## Fecal metabolome of domestic cats before, at the end of, and long after clindamycin given with a synbiotic or a placebo

Healthy adult domestic shorthair cats on a single dry diet received oral clindamycin once daily for 21 days, together with either a placebo or a commercial synbiotic (a mix of probiotic bacteria and prebiotic fibre). Clindamycin is a lincosamide antibiotic that is especially active against anaerobic bacteria, which dominate the colonic microbiota. Feces collected on three consecutive mornings were pooled per cat at baseline, at the end of treatment and about 600 days later, then profiled by gas chromatography time-of-flight mass spectrometry.

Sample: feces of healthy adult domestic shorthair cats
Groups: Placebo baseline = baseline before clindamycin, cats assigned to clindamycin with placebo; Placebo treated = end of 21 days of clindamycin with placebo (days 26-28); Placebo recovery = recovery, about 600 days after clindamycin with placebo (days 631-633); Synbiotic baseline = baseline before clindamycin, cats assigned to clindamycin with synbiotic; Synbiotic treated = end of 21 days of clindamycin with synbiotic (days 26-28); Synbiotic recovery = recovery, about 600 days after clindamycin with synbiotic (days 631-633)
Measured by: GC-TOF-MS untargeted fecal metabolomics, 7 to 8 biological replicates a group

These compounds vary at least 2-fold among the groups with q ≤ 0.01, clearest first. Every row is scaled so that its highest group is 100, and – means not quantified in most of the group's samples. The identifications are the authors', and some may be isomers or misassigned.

1-Kestose — Placebo baseline = <1, Placebo treated = 100, Placebo recovery = <1, Synbiotic baseline = 1, Synbiotic treated = 89, Synbiotic recovery = <1
Galactinol — Placebo baseline = 4, Placebo treated = 100, Placebo recovery = <1, Synbiotic baseline = 3, Synbiotic treated = 88, Synbiotic recovery = 1
Lyxose — Placebo baseline = 83, Placebo treated = 2, Placebo recovery = 81, Synbiotic baseline = 100, Synbiotic treated = 2, Synbiotic recovery = 63
Raffinose — Placebo baseline = <1, Placebo treated = 100, Placebo recovery = <1, Synbiotic baseline = <1, Synbiotic treated = 4, Synbiotic recovery = <1
Melezitose — Placebo baseline = 2, Placebo treated = 56, Placebo recovery = 1, Synbiotic baseline = 7, Synbiotic treated = 100, Synbiotic recovery = 2
Sucrose — Placebo baseline = 3, Placebo treated = 95, Placebo recovery = 1, Synbiotic baseline = 7, Synbiotic treated = 100, Synbiotic recovery = 2
Maltotriitol — Placebo baseline = 8, Placebo treated = 100, Placebo recovery = <1, Synbiotic baseline = 8, Synbiotic treated = 20, Synbiotic recovery = <1
Pinitol — Placebo baseline = 13, Placebo treated = 100, Placebo recovery = 2, Synbiotic baseline = 13, Synbiotic treated = 65, Synbiotic recovery = 1
4-Aminobutyric acid — Placebo baseline = 1, Placebo treated = 70, Placebo recovery = 18, Synbiotic baseline = 2, Synbiotic treated = 100, Synbiotic recovery = 12
1,3-Propanediol — Placebo baseline = 8, Placebo treated = 98, Placebo recovery = 3, Synbiotic baseline = 13, Synbiotic treated = 100, Synbiotic recovery = 2
Maltotriose — Placebo baseline = 10, Placebo treated = 100, Placebo recovery = 2, Synbiotic baseline = 8, Synbiotic treated = 42, Synbiotic recovery = 2
Xylose — Placebo baseline = 77, Placebo treated = 3, Placebo recovery = 77, Synbiotic baseline = 100, Synbiotic treated = 4, Synbiotic recovery = 40
Gluconic acid — Placebo baseline = 3, Placebo treated = 100, Placebo recovery = 37, Synbiotic baseline = 3, Synbiotic treated = 50, Synbiotic recovery = 30
Cysteine — Placebo baseline = 37, Placebo treated = 90, Placebo recovery = 6, Synbiotic baseline = 43, Synbiotic treated = 100, Synbiotic recovery = 6
Glutamic acid — Placebo baseline = 42, Placebo treated = 2, Placebo recovery = 84, Synbiotic baseline = 42, Synbiotic treated = 4, Synbiotic recovery = 100
Palatinitol — Placebo baseline = 5, Placebo treated = 100, Placebo recovery = 2, Synbiotic baseline = 21, Synbiotic treated = 71, Synbiotic recovery = 2
3-(3-Hydroxyphenyl)propionic acid — Placebo baseline = 99, Placebo treated = <1, Placebo recovery = 100, Synbiotic baseline = 56, Synbiotic treated = <1, Synbiotic recovery = 40
Indole-3-acetic acid — Placebo baseline = 59, Placebo treated = 4, Placebo recovery = 68, Synbiotic baseline = 41, Synbiotic treated = 4, Synbiotic recovery = 100
Guanosine — Placebo baseline = 44, Placebo treated = 87, Placebo recovery = 5, Synbiotic baseline = 71, Synbiotic treated = 100, Synbiotic recovery = 3
4-Hydroxybenzoic acid — Placebo baseline = 41, Placebo treated = 6, Placebo recovery = 100, Synbiotic baseline = 69, Synbiotic treated = 7, Synbiotic recovery = 91
Sophorose — Placebo baseline = 5, Placebo treated = 100, Placebo recovery = 1, Synbiotic baseline = 13, Synbiotic treated = 34, Synbiotic recovery = 3
3-Hydroxyphenylacetic acid — Placebo baseline = 100, Placebo treated = 2, Placebo recovery = 15, Synbiotic baseline = 73, Synbiotic treated = 2, Synbiotic recovery = 6
2,4-Diaminobutyric acid — Placebo baseline = 52, Placebo treated = 7, Placebo recovery = 100, Synbiotic baseline = 40, Synbiotic treated = 9, Synbiotic recovery = 82
4-Hydroxyphenylacetic acid — Placebo baseline = 56, Placebo treated = 2, Placebo recovery = 100, Synbiotic baseline = 47, Synbiotic treated = 5, Synbiotic recovery = 92
O-Acetylserine — Placebo baseline = 40, Placebo treated = 100, Placebo recovery = 7, Synbiotic baseline = 48, Synbiotic treated = 67, Synbiotic recovery = 6
Piperidone — Placebo baseline = 44, Placebo treated = 3, Placebo recovery = 100, Synbiotic baseline = 38, Synbiotic treated = 3, Synbiotic recovery = 59
Urocanic acid — Placebo baseline = 7, Placebo treated = 4, Placebo recovery = 58, Synbiotic baseline = 10, Synbiotic treated = 5, Synbiotic recovery = 100
2-Pyrrolidinone — Placebo baseline = 7, Placebo treated = 100, Placebo recovery = 38, Synbiotic baseline = 9, Synbiotic treated = 96, Synbiotic recovery = 19
Isomaltose — Placebo baseline = 3, Placebo treated = 100, Placebo recovery = 2, Synbiotic baseline = 9, Synbiotic treated = 35, Synbiotic recovery = 2
3-Hydroxy-3-methylglutaric acid — Placebo baseline = 29, Placebo treated = 5, Placebo recovery = 100, Synbiotic baseline = 21, Synbiotic treated = 7, Synbiotic recovery = 51
Methionine sulfoxide — Placebo baseline = 14, Placebo treated = 7, Placebo recovery = 81, Synbiotic baseline = 14, Synbiotic treated = 11, Synbiotic recovery = 100
Creatinine — Placebo baseline = 25, Placebo treated = 100, Placebo recovery = 8, Synbiotic baseline = 68, Synbiotic treated = 93, Synbiotic recovery = 3
Guanine — Placebo baseline = 100, Placebo treated = 47, Placebo recovery = 11, Synbiotic baseline = 63, Synbiotic treated = 66, Synbiotic recovery = 8
2-Hydroxyhexanoic acid — Placebo baseline = 9, Placebo treated = 65, Placebo recovery = 9, Synbiotic baseline = 8, Synbiotic treated = 100, Synbiotic recovery = 5
6-Deoxyglucose — Placebo baseline = 16, Placebo treated = 5, Placebo recovery = 100, Synbiotic baseline = 13, Synbiotic treated = 6, Synbiotic recovery = 39
Cellobiose — Placebo baseline = 66, Placebo treated = 32, Placebo recovery = 3, Synbiotic baseline = 100, Synbiotic treated = 10, Synbiotic recovery = 5
Phenylacetic acid — Placebo baseline = 100, Placebo treated = 2, Placebo recovery = 95, Synbiotic baseline = 40, Synbiotic treated = 9, Synbiotic recovery = 81
Sinapic acid — Placebo baseline = 53, Placebo treated = 15, Placebo recovery = 15, Synbiotic baseline = 100, Synbiotic treated = 12, Synbiotic recovery = 6
Deoxyguanosine — Placebo baseline = 99, Placebo treated = 32, Placebo recovery = 6, Synbiotic baseline = 100, Synbiotic treated = 30, Synbiotic recovery = 6
Methionine — Placebo baseline = 82, Placebo treated = 64, Placebo recovery = 3, Synbiotic baseline = 53, Synbiotic treated = 100, Synbiotic recovery = 7
Cytosine — Placebo baseline = 100, Placebo treated = 6, Placebo recovery = 18, Synbiotic baseline = 36, Synbiotic treated = 6, Synbiotic recovery = 19
Erythrose — Placebo baseline = 38, Placebo treated = 100, Placebo recovery = 11, Synbiotic baseline = 54, Synbiotic treated = 90, Synbiotic recovery = 17
Phenylethylamine — Placebo baseline = 7, Placebo treated = 3, Placebo recovery = 34, Synbiotic baseline = 6, Synbiotic treated = 3, Synbiotic recovery = 100
3-(4-Hydroxyphenyl)propionic acid — Placebo baseline = 100, Placebo treated = 7, Placebo recovery = 47, Synbiotic baseline = 98, Synbiotic treated = 9, Synbiotic recovery = 33
Ferulic acid — Placebo baseline = 44, Placebo treated = 13, Placebo recovery = 100, Synbiotic baseline = 60, Synbiotic treated = 6, Synbiotic recovery = 51
UDP-glucuronic acid — Placebo baseline = 31, Placebo treated = 100, Placebo recovery = 10, Synbiotic baseline = 34, Synbiotic treated = 87, Synbiotic recovery = 16
Norleucine — Placebo baseline = 100, Placebo treated = 4, Placebo recovery = 30, Synbiotic baseline = 90, Synbiotic treated = 5, Synbiotic recovery = 26
Glutaric acid — Placebo baseline = 100, Placebo treated = 14, Placebo recovery = 96, Synbiotic baseline = 54, Synbiotic treated = 17, Synbiotic recovery = 78
Indole-3-lactic acid — Placebo baseline = 100, Placebo treated = 8, Placebo recovery = 20, Synbiotic baseline = 83, Synbiotic treated = 9, Synbiotic recovery = 6
Mannosylglycerate — Placebo baseline = 10, Placebo treated = 100, Placebo recovery = 6, Synbiotic baseline = 8, Synbiotic treated = 73, Synbiotic recovery = 10
Adenosine — Placebo baseline = 52, Placebo treated = 22, Placebo recovery = 6, Synbiotic baseline = 100, Synbiotic treated = 20, Synbiotic recovery = 7
2-Hydroxybutyric acid — Placebo baseline = 32, Placebo treated = 100, Placebo recovery = 9, Synbiotic baseline = 26, Synbiotic treated = 96, Synbiotic recovery = 6
Maltose — Placebo baseline = 44, Placebo treated = 90, Placebo recovery = 4, Synbiotic baseline = 100, Synbiotic treated = 43, Synbiotic recovery = 9
Pyruvic acid — Placebo baseline = 78, Placebo treated = 89, Placebo recovery = 11, Synbiotic baseline = 88, Synbiotic treated = 100, Synbiotic recovery = 14
Inosine — Placebo baseline = 22, Placebo treated = 92, Placebo recovery = 9, Synbiotic baseline = 33, Synbiotic treated = 100, Synbiotic recovery = 12
Urea — Placebo baseline = 2, Placebo treated = 5, Placebo recovery = 3, Synbiotic baseline = 3, Synbiotic treated = 100, Synbiotic recovery = 2
Thymidine — Placebo baseline = 99, Placebo treated = 26, Placebo recovery = 20, Synbiotic baseline = 100, Synbiotic treated = 43, Synbiotic recovery = 8
Ketohexose — Placebo baseline = 20, Placebo treated = 51, Placebo recovery = 100, Synbiotic baseline = 19, Synbiotic treated = 33, Synbiotic recovery = 100
Tryptophan — Placebo baseline = 100, Placebo treated = 68, Placebo recovery = 10, Synbiotic baseline = 97, Synbiotic treated = 77, Synbiotic recovery = 18
Lactic acid — Placebo baseline = 40, Placebo treated = 100, Placebo recovery = 8, Synbiotic baseline = 32, Synbiotic treated = 91, Synbiotic recovery = 10
Threitol — Placebo baseline = 100, Placebo treated = 22, Placebo recovery = 20, Synbiotic baseline = 100, Synbiotic treated = 24, Synbiotic recovery = 17
Xanthine — Placebo baseline = 35, Placebo treated = 9, Placebo recovery = 100, Synbiotic baseline = 27, Synbiotic treated = 8, Synbiotic recovery = 68
Melibiose — Placebo baseline = 4, Placebo treated = 100, Placebo recovery = 2, Synbiotic baseline = 3, Synbiotic treated = 46, Synbiotic recovery = 2
Allantoic acid — Placebo baseline = 5, Placebo treated = 100, Placebo recovery = 12, Synbiotic baseline = 7, Synbiotic treated = 48, Synbiotic recovery = 7
Fucose — Placebo baseline = 49, Placebo treated = 100, Placebo recovery = 15, Synbiotic baseline = 68, Synbiotic treated = 87, Synbiotic recovery = 5
1-Methyladenosine — Placebo baseline = 92, Placebo treated = 83, Placebo recovery = 20, Synbiotic baseline = 97, Synbiotic treated = 100, Synbiotic recovery = 13
Gentiobiose — Placebo baseline = 21, Placebo treated = 96, Placebo recovery = 10, Synbiotic baseline = 39, Synbiotic treated = 100, Synbiotic recovery = 15
Tyrosol — Placebo baseline = 100, Placebo treated = 11, Placebo recovery = 72, Synbiotic baseline = 48, Synbiotic treated = 19, Synbiotic recovery = 62
Lactose — Placebo baseline = 47, Placebo treated = 81, Placebo recovery = 5, Synbiotic baseline = 100, Synbiotic treated = 27, Synbiotic recovery = 14
Maltitol — Placebo baseline = 21, Placebo treated = 100, Placebo recovery = 9, Synbiotic baseline = 43, Synbiotic treated = 45, Synbiotic recovery = 11
Lactamide — Placebo baseline = 54, Placebo treated = 100, Placebo recovery = 19, Synbiotic baseline = 35, Synbiotic treated = 83, Synbiotic recovery = 13
Tagatose — Placebo baseline = 18, Placebo treated = 37, Placebo recovery = 100, Synbiotic baseline = 17, Synbiotic treated = 28, Synbiotic recovery = 88
Succinic acid — Placebo baseline = 100, Placebo treated = 19, Placebo recovery = 4, Synbiotic baseline = 40, Synbiotic treated = 19, Synbiotic recovery = 3
Ethanolamine — Placebo baseline = 58, Placebo treated = 19, Placebo recovery = 73, Synbiotic baseline = 51, Synbiotic treated = 35, Synbiotic recovery = 100
N-Acetylaspartic acid — Placebo baseline = 70, Placebo treated = 11, Placebo recovery = 44, Synbiotic baseline = 100, Synbiotic treated = 14, Synbiotic recovery = 34
Adenine — Placebo baseline = 83, Placebo treated = 13, Placebo recovery = 24, Synbiotic baseline = 100, Synbiotic treated = 16, Synbiotic recovery = 14
Deoxycholic acid — Placebo baseline = 29, Placebo treated = 2, Placebo recovery = 100, Synbiotic baseline = 21, Synbiotic treated = 4, Synbiotic recovery = 96
Inositol 4-phosphate — Placebo baseline = 96, Placebo treated = 21, Placebo recovery = 100, Synbiotic baseline = 85, Synbiotic treated = 23, Synbiotic recovery = 65
Orotic acid — Placebo baseline = 62, Placebo treated = 12, Placebo recovery = 100, Synbiotic baseline = 54, Synbiotic treated = 19, Synbiotic recovery = 97
Serine — Placebo baseline = 31, Placebo treated = 23, Placebo recovery = 87, Synbiotic baseline = 31, Synbiotic treated = 26, Synbiotic recovery = 100
Pantothenic acid — Placebo baseline = 100, Placebo treated = 22, Placebo recovery = 75, Synbiotic baseline = 78, Synbiotic treated = 17, Synbiotic recovery = 82
Ala-Ala — Placebo baseline = 43, Placebo treated = 100, Placebo recovery = 19, Synbiotic baseline = 41, Synbiotic treated = 84, Synbiotic recovery = 32
Xylulose — Placebo baseline = 34, Placebo treated = 11, Placebo recovery = 100, Synbiotic baseline = 40, Synbiotic treated = 10, Synbiotic recovery = 58
6-Hydroxynicotinic acid — Placebo baseline = 50, Placebo treated = 18, Placebo recovery = 100, Synbiotic baseline = 47, Synbiotic treated = 19, Synbiotic recovery = 92
Arachidonic acid — Placebo baseline = 81, Placebo treated = 89, Placebo recovery = 28, Synbiotic baseline = 69, Synbiotic treated = 100, Synbiotic recovery = 19
Tyramine — Placebo baseline = 17, Placebo treated = 7, Placebo recovery = 48, Synbiotic baseline = 11, Synbiotic treated = 7, Synbiotic recovery = 100
Hexitol — Placebo baseline = 20, Placebo treated = 100, Placebo recovery = 8, Synbiotic baseline = 48, Synbiotic treated = 84, Synbiotic recovery = 48
1,2-Anhydro-myo-inositol — Placebo baseline = 96, Placebo treated = 82, Placebo recovery = 40, Synbiotic baseline = 100, Synbiotic treated = 71, Synbiotic recovery = 28
Glyceric acid — Placebo baseline = 26, Placebo treated = 20, Placebo recovery = 96, Synbiotic baseline = 41, Synbiotic treated = 22, Synbiotic recovery = 100
Nicotinic acid — Placebo baseline = 100, Placebo treated = 22, Placebo recovery = 46, Synbiotic baseline = 91, Synbiotic treated = 26, Synbiotic recovery = 47
Isopentadecanoic acid — Placebo baseline = 27, Placebo treated = 46, Placebo recovery = 37, Synbiotic baseline = 32, Synbiotic treated = 8, Synbiotic recovery = 100
Caffeic acid — Placebo baseline = 63, Placebo treated = 41, Placebo recovery = 23, Synbiotic baseline = 100, Synbiotic treated = 40, Synbiotic recovery = 13
Adipic acid — Placebo baseline = 100, Placebo treated = 30, Placebo recovery = 74, Synbiotic baseline = 89, Synbiotic treated = 33, Synbiotic recovery = 55
Glycerol — Placebo baseline = 27, Placebo treated = 28, Placebo recovery = 100, Synbiotic baseline = 44, Synbiotic treated = 30, Synbiotic recovery = 80
3,4-Dihydroxybenzoic acid — Placebo baseline = 29, Placebo treated = 16, Placebo recovery = 100, Synbiotic baseline = 28, Synbiotic treated = 18, Synbiotic recovery = 49
N-Acetylornithine — Placebo baseline = 44, Placebo treated = 16, Placebo recovery = 100, Synbiotic baseline = 44, Synbiotic treated = 14, Synbiotic recovery = 65
Putrescine — Placebo baseline = 100, Placebo treated = 12, Placebo recovery = 18, Synbiotic baseline = 34, Synbiotic treated = 23, Synbiotic recovery = 55
beta-Alanine — Placebo baseline = 20, Placebo treated = 9, Placebo recovery = 55, Synbiotic baseline = 13, Synbiotic treated = 19, Synbiotic recovery = 100
Gamma-tocopherol — Placebo baseline = 86, Placebo treated = 100, Placebo recovery = 35, Synbiotic baseline = 74, Synbiotic treated = 79, Synbiotic recovery = 27
cis-Sinapic acid — Placebo baseline = 52, Placebo treated = 16, Placebo recovery = 11, Synbiotic baseline = 100, Synbiotic treated = 18, Synbiotic recovery = 17
delta-Tocopherol — Placebo baseline = 100, Placebo treated = 91, Placebo recovery = 31, Synbiotic baseline = 82, Synbiotic treated = 96, Synbiotic recovery = 27
Malic acid — Placebo baseline = 100, Placebo treated = 21, Placebo recovery = 54, Synbiotic baseline = 50, Synbiotic treated = 20, Synbiotic recovery = 96
Glycerol 3-phosphate — Placebo baseline = 68, Placebo treated = 37, Placebo recovery = 18, Synbiotic baseline = 100, Synbiotic treated = 51, Synbiotic recovery = 15
MG 14:0 — Placebo baseline = 100, Placebo treated = 49, Placebo recovery = 38, Synbiotic baseline = 92, Synbiotic treated = 52, Synbiotic recovery = 16
1,5-Anhydroglucitol — Placebo baseline = 26, Placebo treated = 91, Placebo recovery = 14, Synbiotic baseline = 40, Synbiotic treated = 100, Synbiotic recovery = 14
2-Deoxytetronic acid — Placebo baseline = 65, Placebo treated = 37, Placebo recovery = 100, Synbiotic baseline = 78, Synbiotic treated = 33, Synbiotic recovery = 91
alpha-Tocopherol — Placebo baseline = 98, Placebo treated = 76, Placebo recovery = 41, Synbiotic baseline = 100, Synbiotic treated = 80, Synbiotic recovery = 35
1-Hexadecanol — Placebo baseline = 50, Placebo treated = 24, Placebo recovery = 57, Synbiotic baseline = 46, Synbiotic treated = 24, Synbiotic recovery = 100
Glucose — Placebo baseline = 56, Placebo treated = 100, Placebo recovery = 24, Synbiotic baseline = 72, Synbiotic treated = 49, Synbiotic recovery = 19
Uracil — Placebo baseline = 60, Placebo treated = 25, Placebo recovery = 100, Synbiotic baseline = 38, Synbiotic treated = 38, Synbiotic recovery = 88
Pyroglutamic acid — Placebo baseline = 58, Placebo treated = 100, Placebo recovery = 29, Synbiotic baseline = 67, Synbiotic treated = 95, Synbiotic recovery = 26
Lysine — Placebo baseline = 34, Placebo treated = 18, Placebo recovery = 100, Synbiotic baseline = 35, Synbiotic treated = 21, Synbiotic recovery = 99
Ribonic acid — Placebo baseline = 22, Placebo treated = 95, Placebo recovery = 95, Synbiotic baseline = 60, Synbiotic treated = 100, Synbiotic recovery = 92
Erythritol — Placebo baseline = 100, Placebo treated = 64, Placebo recovery = 23, Synbiotic baseline = 97, Synbiotic treated = 72, Synbiotic recovery = 39
Alanine — Placebo baseline = 42, Placebo treated = 56, Placebo recovery = 100, Synbiotic baseline = 31, Synbiotic treated = 62, Synbiotic recovery = 61
Sorbitol — Placebo baseline = 28, Placebo treated = 100, Placebo recovery = 22, Synbiotic baseline = 28, Synbiotic treated = 82, Synbiotic recovery = 37
Vanillic acid — Placebo baseline = 71, Placebo treated = 22, Placebo recovery = 63, Synbiotic baseline = 100, Synbiotic treated = 30, Synbiotic recovery = 72
Ribose — Placebo baseline = 100, Placebo treated = 30, Placebo recovery = 65, Synbiotic baseline = 89, Synbiotic treated = 33, Synbiotic recovery = 44
2-Deoxyerythritol — Placebo baseline = 100, Placebo treated = 19, Placebo recovery = 43, Synbiotic baseline = 40, Synbiotic treated = 19, Synbiotic recovery = 44
4-Hydroxyphenyllactic acid — Placebo baseline = 79, Placebo treated = 77, Placebo recovery = 35, Synbiotic baseline = 94, Synbiotic treated = 100, Synbiotic recovery = 26
Glucoheptulose — Placebo baseline = 74, Placebo treated = 74, Placebo recovery = 21, Synbiotic baseline = 66, Synbiotic treated = 100, Synbiotic recovery = 42
3-Hydroxypalmitic acid — Placebo baseline = 100, Placebo treated = 20, Placebo recovery = 28, Synbiotic baseline = 47, Synbiotic treated = 24, Synbiotic recovery = 51
MG 16:0 — Placebo baseline = 61, Placebo treated = 55, Placebo recovery = 25, Synbiotic baseline = 100, Synbiotic treated = 58, Synbiotic recovery = 27
beta-Tocopherol — Placebo baseline = 100, Placebo treated = 98, Placebo recovery = 55, Synbiotic baseline = 100, Synbiotic treated = 72, Synbiotic recovery = 36
Valine — Placebo baseline = 47, Placebo treated = 67, Placebo recovery = 100, Synbiotic baseline = 31, Synbiotic treated = 96, Synbiotic recovery = 81
2-Methylglyceric acid — Placebo baseline = 100, Placebo treated = 19, Placebo recovery = 18, Synbiotic baseline = 37, Synbiotic treated = 21, Synbiotic recovery = 18
Phosphoethanolamine — Placebo baseline = 95, Placebo treated = 30, Placebo recovery = 73, Synbiotic baseline = 74, Synbiotic treated = 33, Synbiotic recovery = 100
2-Hydroxyglutaric acid — Placebo baseline = 26, Placebo treated = 86, Placebo recovery = 36, Synbiotic baseline = 32, Synbiotic treated = 100, Synbiotic recovery = 32
Sarcosine — Placebo baseline = 84, Placebo treated = 58, Placebo recovery = 31, Synbiotic baseline = 100, Synbiotic treated = 51, Synbiotic recovery = 31
Fructose — Placebo baseline = 38, Placebo treated = 24, Placebo recovery = 100, Synbiotic baseline = 84, Synbiotic treated = 32, Synbiotic recovery = 63
Isoleucine — Placebo baseline = 46, Placebo treated = 49, Placebo recovery = 100, Synbiotic baseline = 34, Synbiotic treated = 64, Synbiotic recovery = 81
Threonic acid — Placebo baseline = 25, Placebo treated = 57, Placebo recovery = 100, Synbiotic baseline = 46, Synbiotic treated = 48, Synbiotic recovery = 81
MG 18:0 — Placebo baseline = 82, Placebo treated = 91, Placebo recovery = 40, Synbiotic baseline = 83, Synbiotic treated = 100, Synbiotic recovery = 29
N-Acetylgalactosamine — Placebo baseline = 100, Placebo treated = 36, Placebo recovery = 98, Synbiotic baseline = 98, Synbiotic treated = 56, Synbiotic recovery = 95
Galactonic acid — Placebo baseline = 29, Placebo treated = 100, Placebo recovery = 60, Synbiotic baseline = 25, Synbiotic treated = 71, Synbiotic recovery = 50
myo-Inositol — Placebo baseline = 33, Placebo treated = 100, Placebo recovery = 53, Synbiotic baseline = 31, Synbiotic treated = 70, Synbiotic recovery = 51
Pseudouridine — Placebo baseline = 95, Placebo treated = 30, Placebo recovery = 67, Synbiotic baseline = 100, Synbiotic treated = 45, Synbiotic recovery = 71
Leucine — Placebo baseline = 46, Placebo treated = 67, Placebo recovery = 97, Synbiotic baseline = 31, Synbiotic treated = 100, Synbiotic recovery = 79
3,4-Dihydroxyphenylacetic acid — Placebo baseline = 80, Placebo treated = 100, Placebo recovery = 27, Synbiotic baseline = 70, Synbiotic treated = 75, Synbiotic recovery = 28
2-Oxoglutaric acid — Placebo baseline = 99, Placebo treated = 30, Placebo recovery = 46, Synbiotic baseline = 100, Synbiotic treated = 24, Synbiotic recovery = 97
Homovanillic acid — Placebo baseline = 90, Placebo treated = 29, Placebo recovery = 94, Synbiotic baseline = 100, Synbiotic treated = 38, Synbiotic recovery = 67
2,3-Dihydroxybutanoic acid — Placebo baseline = 76, Placebo treated = 37, Placebo recovery = 100, Synbiotic baseline = 82, Synbiotic treated = 50, Synbiotic recovery = 50
Phenylalanine — Placebo baseline = 44, Placebo treated = 65, Placebo recovery = 64, Synbiotic baseline = 34, Synbiotic treated = 100, Synbiotic recovery = 67
2,5-Dihydroxypyrazine — Placebo baseline = 66, Placebo treated = 100, Placebo recovery = 28, Synbiotic baseline = 61, Synbiotic treated = 96, Synbiotic recovery = 32
Levoglucosan — Placebo baseline = 29, Placebo treated = 96, Placebo recovery = 64, Synbiotic baseline = 74, Synbiotic treated = 100, Synbiotic recovery = 54
Nonadecanoic acid — Placebo baseline = 71, Placebo treated = 100, Placebo recovery = 40, Synbiotic baseline = 72, Synbiotic treated = 97, Synbiotic recovery = 59
Linoleic acid — Placebo baseline = 72, Placebo treated = 95, Placebo recovery = 47, Synbiotic baseline = 73, Synbiotic treated = 100, Synbiotic recovery = 36
Tyrosine — Placebo baseline = 44, Placebo treated = 77, Placebo recovery = 64, Synbiotic baseline = 54, Synbiotic treated = 100, Synbiotic recovery = 66
Pelargonic acid — Placebo baseline = 100, Placebo treated = 65, Placebo recovery = 37, Synbiotic baseline = 93, Synbiotic treated = 63, Synbiotic recovery = 47
Octadecanol — Placebo baseline = 96, Placebo treated = 48, Placebo recovery = 76, Synbiotic baseline = 76, Synbiotic treated = 56, Synbiotic recovery = 100

Diet-derived sugars and oligosaccharides that gut bacteria normally ferment, such as 1-kestose, raffinose, sucrose, maltotriose and galactinol, peak at the end of clindamycin treatment in both arms. Bacterial phenolic metabolites such as 3-(3-hydroxyphenyl)propionic acid and 3-hydroxyphenylacetic acid drop to a few percent at the same point. The trial had no untreated control, and the last sampling came about 600 days later, so differences at that timepoint may also reflect ageing or other changes over time.